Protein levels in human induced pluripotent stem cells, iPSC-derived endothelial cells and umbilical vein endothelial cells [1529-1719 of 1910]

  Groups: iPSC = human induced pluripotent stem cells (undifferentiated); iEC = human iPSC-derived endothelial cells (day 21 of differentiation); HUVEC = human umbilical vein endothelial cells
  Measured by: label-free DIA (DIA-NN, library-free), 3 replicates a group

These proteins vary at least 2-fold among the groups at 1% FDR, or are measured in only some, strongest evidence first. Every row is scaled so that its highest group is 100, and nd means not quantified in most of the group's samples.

  RPA3 (Replication protein A 14 kDa subunit) | iPSC = 100, iEC = 32, HUVEC = 43
  DDX24 (ATP-dependent RNA helicase DDX24) | iPSC = 100, iEC = 29, HUVEC = 36
  MAPK1 (Mitogen-activated protein kinase 1) | iPSC = 26, iEC = 76, HUVEC = 100
  NDUFB9 (NADH dehydrogenase [ubiquinone] 1 beta subcomplex subunit 9) | iPSC = 27, iEC = 36, HUVEC = 100
  GNL2 (Nucleolar GTP-binding protein 2) | iPSC = 100, iEC = 26, HUVEC = 30
  XRCC1 (DNA repair protein XRCC1) | iPSC = 100, iEC = 43, HUVEC = 30
  MARCHF5 (E3 ubiquitin-protein ligase MARCHF5) | iPSC = 33, iEC = 90, HUVEC = 100
  TWNK (Twinkle mtDNA helicase) | iPSC = 100, iEC = 27, HUVEC = 65
  HNRNPH1 (Heterogeneous nuclear ribonucleoprotein H) | iPSC = 100, iEC = 41, HUVEC = 28
  CYHR1 | iPSC = 30, iEC = 77, HUVEC = 100
  MAPRE2 (Microtubule-associated protein RP/EB family member 2) | iPSC = 31, iEC = 34, HUVEC = 100
  SCAF1 (Splicing factor, arginine/serine-rich 19) | iPSC = 100, iEC = 29, HUVEC = 26
  TSR1 (Pre-rRNA-processing protein TSR1 homolog) | iPSC = 100, iEC = 37, HUVEC = 34
  RP2 (Protein XRP2) | iPSC = 27, iEC = 61, HUVEC = 100
  ASCC2 (Activating signal cointegrator 1 complex subunit 2) | iPSC = 32, iEC = 100, HUVEC = 79
  TSPAN14 (Tetraspanin-14) | iPSC = 28, iEC = 30, HUVEC = 100
  VPS26A (Vacuolar protein sorting-associated protein 26A) | iPSC = 30, iEC = 72, HUVEC = 100
  NSMCE1 (Non-structural maintenance of chromosomes element 1 homolog) | iPSC = 100, iEC = 28, HUVEC = 55
  LAS1L (Ribosomal biogenesis protein LAS1L) | iPSC = 100, iEC = 30, HUVEC = 31
  EPB41L4B (Band 4.1-like protein 4B) | iPSC = 30, iEC = 99, HUVEC = 100
  BICD2 (Protein bicaudal D homolog 2) | iPSC = 29, iEC = 100, HUVEC = 96
  PKN1 (Serine/threonine-protein kinase N1) | iPSC = 31, iEC = 35, HUVEC = 100
  UCHL1 (Ubiquitin carboxyl-terminal hydrolase isozyme L1) | iPSC = 96, iEC = 100, HUVEC = 26
  PIGG (GPI ethanolamine phosphate transferase 2, catalytic subunit) | iPSC = 29, iEC = 100, HUVEC = 100
  CHD8 (Chromodomain-helicase-DNA-binding protein 8) | iPSC = 100, iEC = 28, HUVEC = 41
  ZMAT4 (Zinc finger matrin-type protein 4) | iPSC = 30, iEC = 100, HUVEC = 96
  DDX51 (ATP-dependent RNA helicase DDX51) | iPSC = 100, iEC = 31, HUVEC = 28
  VPS26B (Vacuolar protein sorting-associated protein 26B) | iPSC = 32, iEC = 100, HUVEC = 69
  LAMC1 (Laminin subunit gamma-1) | iPSC = 32, iEC = 100, HUVEC = 28
  WASHC3 (WASH complex subunit 3) | iPSC = 27, iEC = 74, HUVEC = 100
  SUPT5H (Transcription elongation factor SPT5) | iPSC = 100, iEC = 40, HUVEC = 32
  GPX8 (Probable glutathione peroxidase 8) | iPSC = 31, iEC = 100, HUVEC = 84
  WDR37 (WD repeat-containing protein 37) | iPSC = 29, iEC = 100, HUVEC = 65
  STX7 (Syntaxin-7) | iPSC = 30, iEC = 50, HUVEC = 100
  PPIL2 (RING-type E3 ubiquitin-protein ligase PPIL2) | iPSC = 100, iEC = 30, HUVEC = 27
  SNX17 (Sorting nexin-17) | iPSC = 28, iEC = 83, HUVEC = 100
  NCL (Nucleolin) | iPSC = 100, iEC = 32, HUVEC = 33
  AK5 (Adenylate kinase isoenzyme 5) | iPSC = 32, iEC = 100, HUVEC = nd
  SNW1 (SNW domain-containing protein 1) | iPSC = 100, iEC = 39, HUVEC = 27
  APBB2 (Amyloid beta precursor protein binding family B member 2) | iPSC = 28, iEC = 87, HUVEC = 100
  MRTO4 (mRNA turnover protein 4 homolog) | iPSC = 100, iEC = 34, HUVEC = 29
  FBL (rRNA 2'-O-methyltransferase fibrillarin) | iPSC = 100, iEC = 33, HUVEC = 29
  NUP93 (Nuclear pore complex protein Nup93) | iPSC = 100, iEC = 39, HUVEC = 36
  HTATSF1 (17S U2 SnRNP complex component HTATSF1) | iPSC = 100, iEC = 48, HUVEC = 28
  RANBP2 (E3 SUMO-protein ligase RanBP2) | iPSC = 100, iEC = 33, HUVEC = 31
  SH3D19 (SH3 domain-containing protein 19) | iPSC = 28, iEC = 40, HUVEC = 100
  LPCAT3 (Lysophospholipid acyltransferase 5) | iPSC = 100, iEC = 49, HUVEC = 30
  KPNB1 (Importin subunit beta-1) | iPSC = 100, iEC = 46, HUVEC = 36
  CARMIL1 (F-actin-uncapping protein LRRC16A) | iPSC = 100, iEC = 22, HUVEC = nd
  POLE3 (DNA polymerase epsilon subunit 3) | iPSC = 100, iEC = 28, HUVEC = 46
  TSG101 (Tumor susceptibility gene 101 protein) | iPSC = 32, iEC = 100, HUVEC = 95
  RBM25 (RNA-binding protein 25) | iPSC = 100, iEC = 32, HUVEC = 32
  HMOX2 (Heme oxygenase 2) | iPSC = 27, iEC = 50, HUVEC = 100
  PTK2 (Focal adhesion kinase 1) | iPSC = 34, iEC = 81, HUVEC = 100
  PIK3CA (Phosphatidylinositol 4,5-bisphosphate 3-kinase catalytic subunit alpha isoform) | iPSC = 30, iEC = 100, HUVEC = 99
  NIPSNAP1 (Protein NipSnap homolog 1) | iPSC = 100, iEC = 39, HUVEC = 28
  HNRNPR (Heterogeneous nuclear ribonucleoprotein R) | iPSC = 100, iEC = 39, HUVEC = 29
  CTSV (Cathepsin L2) | iPSC = 100, iEC = 28, HUVEC = nd
  NBEAL2 (Neurobeachin-like protein 2) | iPSC = 38, iEC = 28, HUVEC = 100
  TFAM (Transcription factor A, mitochondrial) | iPSC = 100, iEC = 39, HUVEC = 28
  FUS (RNA-binding protein FUS) | iPSC = 100, iEC = 40, HUVEC = 33
  AGAP3 (Arf-GAP with GTPase, ANK repeat and PH domain-containing protein 3) | iPSC = 28, iEC = 100, HUVEC = 69
  LRRC8C (Volume-regulated anion channel subunit LRRC8C) | iPSC = nd, iEC = 29, HUVEC = 100
  VPS11 (Vacuolar protein sorting-associated protein 11 homolog) | iPSC = 30, iEC = 61, HUVEC = 100
  ALDH3A2 (Aldehyde dehydrogenase family 3 member A2) | iPSC = 100, iEC = 31, HUVEC = 37
  EXOG (Nuclease EXOG, mitochondrial) | iPSC = 31, iEC = 39, HUVEC = 100
  BUD31 (Protein BUD31 homolog) | iPSC = 100, iEC = 40, HUVEC = 32
  DYNC1I2 (Cytoplasmic dynein 1 intermediate chain 2) | iPSC = 30, iEC = 82, HUVEC = 100
  HADHB (Trifunctional enzyme subunit beta, mitochondrial) | iPSC = 36, iEC = 97, HUVEC = 100
  DDAH1 (N(G),N(G)-dimethylarginine dimethylaminohydrolase 1) | iPSC = 30, iEC = 79, HUVEC = 100
  GLIPR2 (Golgi-associated plant pathogenesis-related protein 1) | iPSC = 28, iEC = 100, HUVEC = 67
  RBM17 (Splicing factor 45) | iPSC = 100, iEC = 39, HUVEC = 33
  TRIM27 (Zinc finger protein RFP) | iPSC = 100, iEC = 45, HUVEC = 29
  NR2F2 (COUP transcription factor 2) | iPSC = nd, iEC = 39, HUVEC = 100
  HSPE1 (10 kDa heat shock protein, mitochondrial) | iPSC = 100, iEC = 37, HUVEC = 56
  LSM6 (U6 snRNA-associated Sm-like protein LSm6) | iPSC = 100, iEC = 31, HUVEC = 38
  BRCA2 (Breast cancer type 2 susceptibility protein) | iPSC = 100, iEC = 36, HUVEC = nd
  PTGS1 (Prostaglandin G/H synthase 1) | iPSC = nd, iEC = 29, HUVEC = 100
  PRKCA (Protein kinase C alpha type) | iPSC = 30, iEC = 66, HUVEC = 100
  KLC1 (Kinesin light chain 1) | iPSC = 30, iEC = 94, HUVEC = 100
  DHTKD1 (2-oxoadipate dehydrogenase complex component E1) | iPSC = 100, iEC = 41, HUVEC = 29
  ARMCX3 (Armadillo repeat-containing X-linked protein 3) | iPSC = 31, iEC = 72, HUVEC = 100
  HNRNPU (Heterogeneous nuclear ribonucleoprotein U) | iPSC = 100, iEC = 38, HUVEC = 31
  THRAP3 (Thyroid hormone receptor-associated protein 3) | iPSC = 100, iEC = 37, HUVEC = 33
  TRIM28 (Transcription intermediary factor 1-beta) | iPSC = 100, iEC = 35, HUVEC = 34
  GNAI2 (Guanine nucleotide-binding protein G(i) subunit alpha-2) | iPSC = 35, iEC = 68, HUVEC = 100
  EIF2AK2 (Interferon-induced, double-stranded RNA-activated protein kinase) | iPSC = 32, iEC = 38, HUVEC = 100
  TGFB1 (Transforming growth factor beta-1 proprotein) | iPSC = nd, iEC = 100, HUVEC = 35
  RHOG (Rho-related GTP-binding protein RhoG) | iPSC = 33, iEC = 75, HUVEC = 100
  NEPRO (Nucleolus and neural progenitor protein) | iPSC = 100, iEC = 37, HUVEC = 32
  PPP1R21 (Protein phosphatase 1 regulatory subunit 21) | iPSC = 33, iEC = 85, HUVEC = 100
  PPP4R1 (Serine/threonine-protein phosphatase 4 regulatory subunit 1) | iPSC = 31, iEC = 74, HUVEC = 100
  HNRNPDL (Heterogeneous nuclear ribonucleoprotein D-like) | iPSC = 100, iEC = 37, HUVEC = 33
  TRMT11 (tRNA (guanine(10)-N(2))-methyltransferase TRMT11) | iPSC = 100, iEC = 97, HUVEC = 30
  LRCH3 (DISP complex protein LRCH3) | iPSC = 31, iEC = 51, HUVEC = 100
  SEPTIN2 (Septin-2) | iPSC = 39, iEC = 100, HUVEC = 81
  SEPHS1 (Selenide, water dikinase 1) | iPSC = 100, iEC = 36, HUVEC = 33
  TCOF1 (Treacle protein) | iPSC = 100, iEC = 42, HUVEC = 34
  DNAJB6 (DnaJ homolog subfamily B member 6) | iPSC = 100, iEC = 45, HUVEC = 34
  SMPD4 (Sphingomyelin phosphodiesterase 4) | iPSC = 100, iEC = 45, HUVEC = 31
  ALDH7A1 (Alpha-aminoadipic semialdehyde dehydrogenase) | iPSC = 100, iEC = 84, HUVEC = 32
  ZC3H7B (Zinc finger CCCH domain-containing protein 7B) | iPSC = 34, iEC = 75, HUVEC = 100
  CCAR1 (Cell division cycle and apoptosis regulator protein 1) | iPSC = 100, iEC = 44, HUVEC = 32
  DDX39B (Spliceosome RNA helicase DDX39B) | iPSC = 100, iEC = 42, HUVEC = 30
  RBM8A (RNA-binding protein 8A) | iPSC = 100, iEC = 36, HUVEC = 30
  DHRSX (Polyprenol dehydrogenase) | iPSC = 31, iEC = 100, HUVEC = 36
  ABHD11 (sn-1-specific diacylglycerol lipase ABHD11) | iPSC = 100, iEC = 30, HUVEC = 86
  VPS13C (Intermembrane lipid transfer protein VPS13C) | iPSC = 33, iEC = 100, HUVEC = 50
  NSFL1C (NSFL1 cofactor p47) | iPSC = 32, iEC = 54, HUVEC = 100
  EPDR1 (Mammalian ependymin-related protein 1) | iPSC = 23, iEC = 100, HUVEC = nd
  HYAL2 (Hyaluronidase-2) | iPSC = nd, iEC = 34, HUVEC = 100
  ARPC4 (Actin-related protein 2/3 complex subunit 4) | iPSC = 33, iEC = 100, HUVEC = 88
  LMAN1 (Protein ERGIC-53) | iPSC = 35, iEC = 100, HUVEC = 54
  GOPC (Golgi-associated PDZ and coiled-coil motif-containing protein) | iPSC = 32, iEC = 100, HUVEC = 49
  RAB6A (Ras-related protein Rab-6A) | iPSC = 33, iEC = 100, HUVEC = 72
  WAPL (Wings apart-like protein homolog) | iPSC = 100, iEC = 37, HUVEC = 31
  PCID2 (PCI domain-containing protein 2) | iPSC = 100, iEC = 37, HUVEC = 35
  XRN1 (5'-3' exoribonuclease 1) | iPSC = 32, iEC = 86, HUVEC = 100
  NGDN (Neuroguidin) | iPSC = 100, iEC = 32, HUVEC = 31
  POLRMT (DNA-directed RNA polymerase, mitochondrial) | iPSC = 100, iEC = 32, HUVEC = 44
  GBP2 (Guanylate-binding protein 2) | iPSC = nd, iEC = 22, HUVEC = 100
  MPHOSPH10 (U3 small nucleolar ribonucleoprotein protein MPP10) | iPSC = 100, iEC = 30, HUVEC = 31
  TMEM161A (Transmembrane protein 161A) | iPSC = 100, iEC = 45, HUVEC = 32
  RNMT (mRNA cap guanine-N(7) methyltransferase) | iPSC = 100, iEC = 47, HUVEC = 33
  TOE1 (Target of EGR1 protein 1) | iPSC = 100, iEC = 31, HUVEC = 32
  TBC1D22A (TBC1 domain family member 22A) | iPSC = 32, iEC = 94, HUVEC = 100
  NNMT (Nicotinamide N-methyltransferase) | iPSC = nd, iEC = 100, HUVEC = 47
  MT-ND2 (NADH-ubiquinone oxidoreductase chain 2) | iPSC = 36, iEC = 65, HUVEC = 100
  KDELR1 (ER lumen protein-retaining receptor 1) | iPSC = 38, iEC = 100, HUVEC = 55
  MICAL2 ([F-actin]-monooxygenase MICAL2) | iPSC = nd, iEC = 100, HUVEC = 32
  THOC3 (THO complex subunit 3) | iPSC = 100, iEC = 37, HUVEC = 40
  LYRM7 (Complex III assembly factor LYRM7) | iPSC = 31, iEC = 50, HUVEC = 100
  NUP133 (Nuclear pore complex protein Nup133) | iPSC = 100, iEC = 43, HUVEC = 33
  POLI (DNA polymerase iota) | iPSC = 100, iEC = 31, HUVEC = nd
  SEPTIN8 (Septin-8) | iPSC = 37, iEC = 100, HUVEC = 88
  TRIM71 (E3 ubiquitin-protein ligase TRIM71) | iPSC = 100, iEC = 25, HUVEC = nd
  TJP1 (Tight junction protein 1) | iPSC = 100, iEC = 45, HUVEC = 34
  OGT (UDP-N-acetylglucosamine--peptide N-acetylglucosaminyltransferase 110 kDa subunit) | iPSC = 100, iEC = 35, HUVEC = 42
  NUP50 (Nuclear pore complex protein Nup50) | iPSC = 100, iEC = 34, HUVEC = 36
  ARL8A/ARL8B (ADP-ribosylation factor-like protein 8A) | iPSC = 34, iEC = 100, HUVEC = 57
  ZC3H11A (Zinc finger CCCH domain-containing protein 11A) | iPSC = 100, iEC = 39, HUVEC = 31
  MMAA (Methylmalonic aciduria type A protein, mitochondrial) | iPSC = 32, iEC = 86, HUVEC = 100
  ARHGAP31 (Rho GTPase-activating protein 31) | iPSC = nd, iEC = 41, HUVEC = 100
  HSD17B4 (Peroxisomal multifunctional enzyme type 2) | iPSC = 100, iEC = 45, HUVEC = 33
  IWS1 (Protein IWS1 homolog) | iPSC = 100, iEC = 44, HUVEC = 34
  TXNL4A (Thioredoxin-like protein 4A) | iPSC = 100, iEC = 45, HUVEC = 37
  PRPF19 (Pre-mRNA-processing factor 19) | iPSC = 100, iEC = 37, HUVEC = 33
  RING1/RNF2 (E3 ubiquitin-protein ligase RING1) | iPSC = 100, iEC = 34, HUVEC = 36
  PRPF40A (Pre-mRNA-processing factor 40 homolog A) | iPSC = 100, iEC = 39, HUVEC = 35
  PICALM (Phosphatidylinositol-binding clathrin assembly protein) | iPSC = 39, iEC = 100, HUVEC = 62
  WDR11 (WD repeat-containing protein 11) | iPSC = 35, iEC = 100, HUVEC = 94
  CAMK2B/CAMK2G (Calcium/calmodulin-dependent protein kinase type II subunit beta) | iPSC = 33, iEC = 72, HUVEC = 100
  UFD1 (Ubiquitin recognition factor in ER-associated degradation protein 1) | iPSC = 42, iEC = 100, HUVEC = 99
  SEPTIN7 (Septin-7) | iPSC = 39, iEC = 100, HUVEC = 73
  PPIL3 (Peptidyl-prolyl cis-trans isomerase-like 3) | iPSC = 100, iEC = 35, HUVEC = 33
  PTPN1 (Tyrosine-protein phosphatase non-receptor type 1) | iPSC = 38, iEC = 100, HUVEC = 98
  SF3B3 (Splicing factor 3B subunit 3) | iPSC = 100, iEC = 42, HUVEC = 34
  COPB1 (Coatomer subunit beta) | iPSC = 35, iEC = 100, HUVEC = 94
  CSE1L (Exportin-2) | iPSC = 100, iEC = 34, HUVEC = 48
  UTP14A (U3 small nucleolar RNA-associated protein 14 homolog A) | iPSC = 100, iEC = 34, HUVEC = 40
  HNRNPK (Heterogeneous nuclear ribonucleoprotein K) | iPSC = 100, iEC = 41, HUVEC = 34
  CEP170 (Centrosomal protein of 170 kDa) | iPSC = 36, iEC = 100, HUVEC = 78
  MVB12A (Multivesicular body subunit 12A) | iPSC = 33, iEC = 91, HUVEC = 100
  COPA (Coatomer subunit alpha) | iPSC = 34, iEC = 100, HUVEC = 92
  KAT8 (Histone acetyltransferase KAT8) | iPSC = 100, iEC = 33, HUVEC = 36
  AGO1 (Protein argonaute-1) | iPSC = 100, iEC = 35, HUVEC = 34
  AFDN (Afadin) | iPSC = 100, iEC = 37, HUVEC = 39
  NACC1 (Nucleus accumbens-associated protein 1) | iPSC = 100, iEC = 35, HUVEC = 44
  THYN1 (Thymocyte nuclear protein 1) | iPSC = 100, iEC = 44, HUVEC = 40
  UHRF2 (E3 ubiquitin-protein ligase UHRF2) | iPSC = 100, iEC = 33, HUVEC = 85
  KGD4 (Alpha-ketoglutarate dehydrogenase component 4) | iPSC = 38, iEC = 87, HUVEC = 100
  NPLOC4 (Nuclear protein localization protein 4 homolog) | iPSC = 40, iEC = 100, HUVEC = 94
  ANK2 (Ankyrin-2) | iPSC = 100, iEC = 34, HUVEC = nd
  CYFIP1 (Cytoplasmic FMR1-interacting protein 1) | iPSC = 35, iEC = 90, HUVEC = 100
  ALG11 (GDP-Man:Man(3)GlcNAc(2)-PP-Dol alpha-1,2-mannosyltransferase) | iPSC = 69, iEC = 100, HUVEC = 33
  CS (Citrate synthase, mitochondrial) | iPSC = 39, iEC = 65, HUVEC = 100
  SNX1 (Sorting nexin-1) | iPSC = 35, iEC = 80, HUVEC = 100
  POTEF/ACTB/ACTG1/… (POTE ankyrin domain family member F) | iPSC = 39, iEC = 100, HUVEC = 66
  ENDOG (Endonuclease G, mitochondrial) | iPSC = 34, iEC = 53, HUVEC = 100
  TFCP2 (Alpha-globin transcription factor CP2) | iPSC = 100, iEC = 56, HUVEC = 38
  EFHD2 (EF-hand domain-containing protein D2) | iPSC = 38, iEC = 39, HUVEC = 100
  ATL2 (Atlastin-2) | iPSC = 100, iEC = 41, HUVEC = 35
  NDUFB5 (NADH dehydrogenase [ubiquinone] 1 beta subcomplex subunit 5, mitochondrial) | iPSC = 34, iEC = 61, HUVEC = 100
  ASH2L (Set1/Ash2 histone methyltransferase complex subunit ASH2) | iPSC = 100, iEC = 37, HUVEC = 35
  ABHD10 (Palmitoyl-protein thioesterase ABHD10, mitochondrial) | iPSC = 41, iEC = 93, HUVEC = 100
  BCAS2 (Pre-mRNA-splicing factor SPF27) | iPSC = 100, iEC = 37, HUVEC = 34
  CAMSAP2 (Calmodulin-regulated spectrin-associated protein 2) | iPSC = 35, iEC = 84, HUVEC = 100
  DNAJC1 (DnaJ homolog subfamily C member 1) | iPSC = 38, iEC = 95, HUVEC = 100
  NCBP2 (Nuclear cap-binding protein subunit 2) | iPSC = 100, iEC = 38, HUVEC = 41
  ACTR1B/ACTR1A (Beta-centractin) | iPSC = 39, iEC = 85, HUVEC = 100
  NUP43 (Nucleoporin Nup43) | iPSC = 100, iEC = 42, HUVEC = 35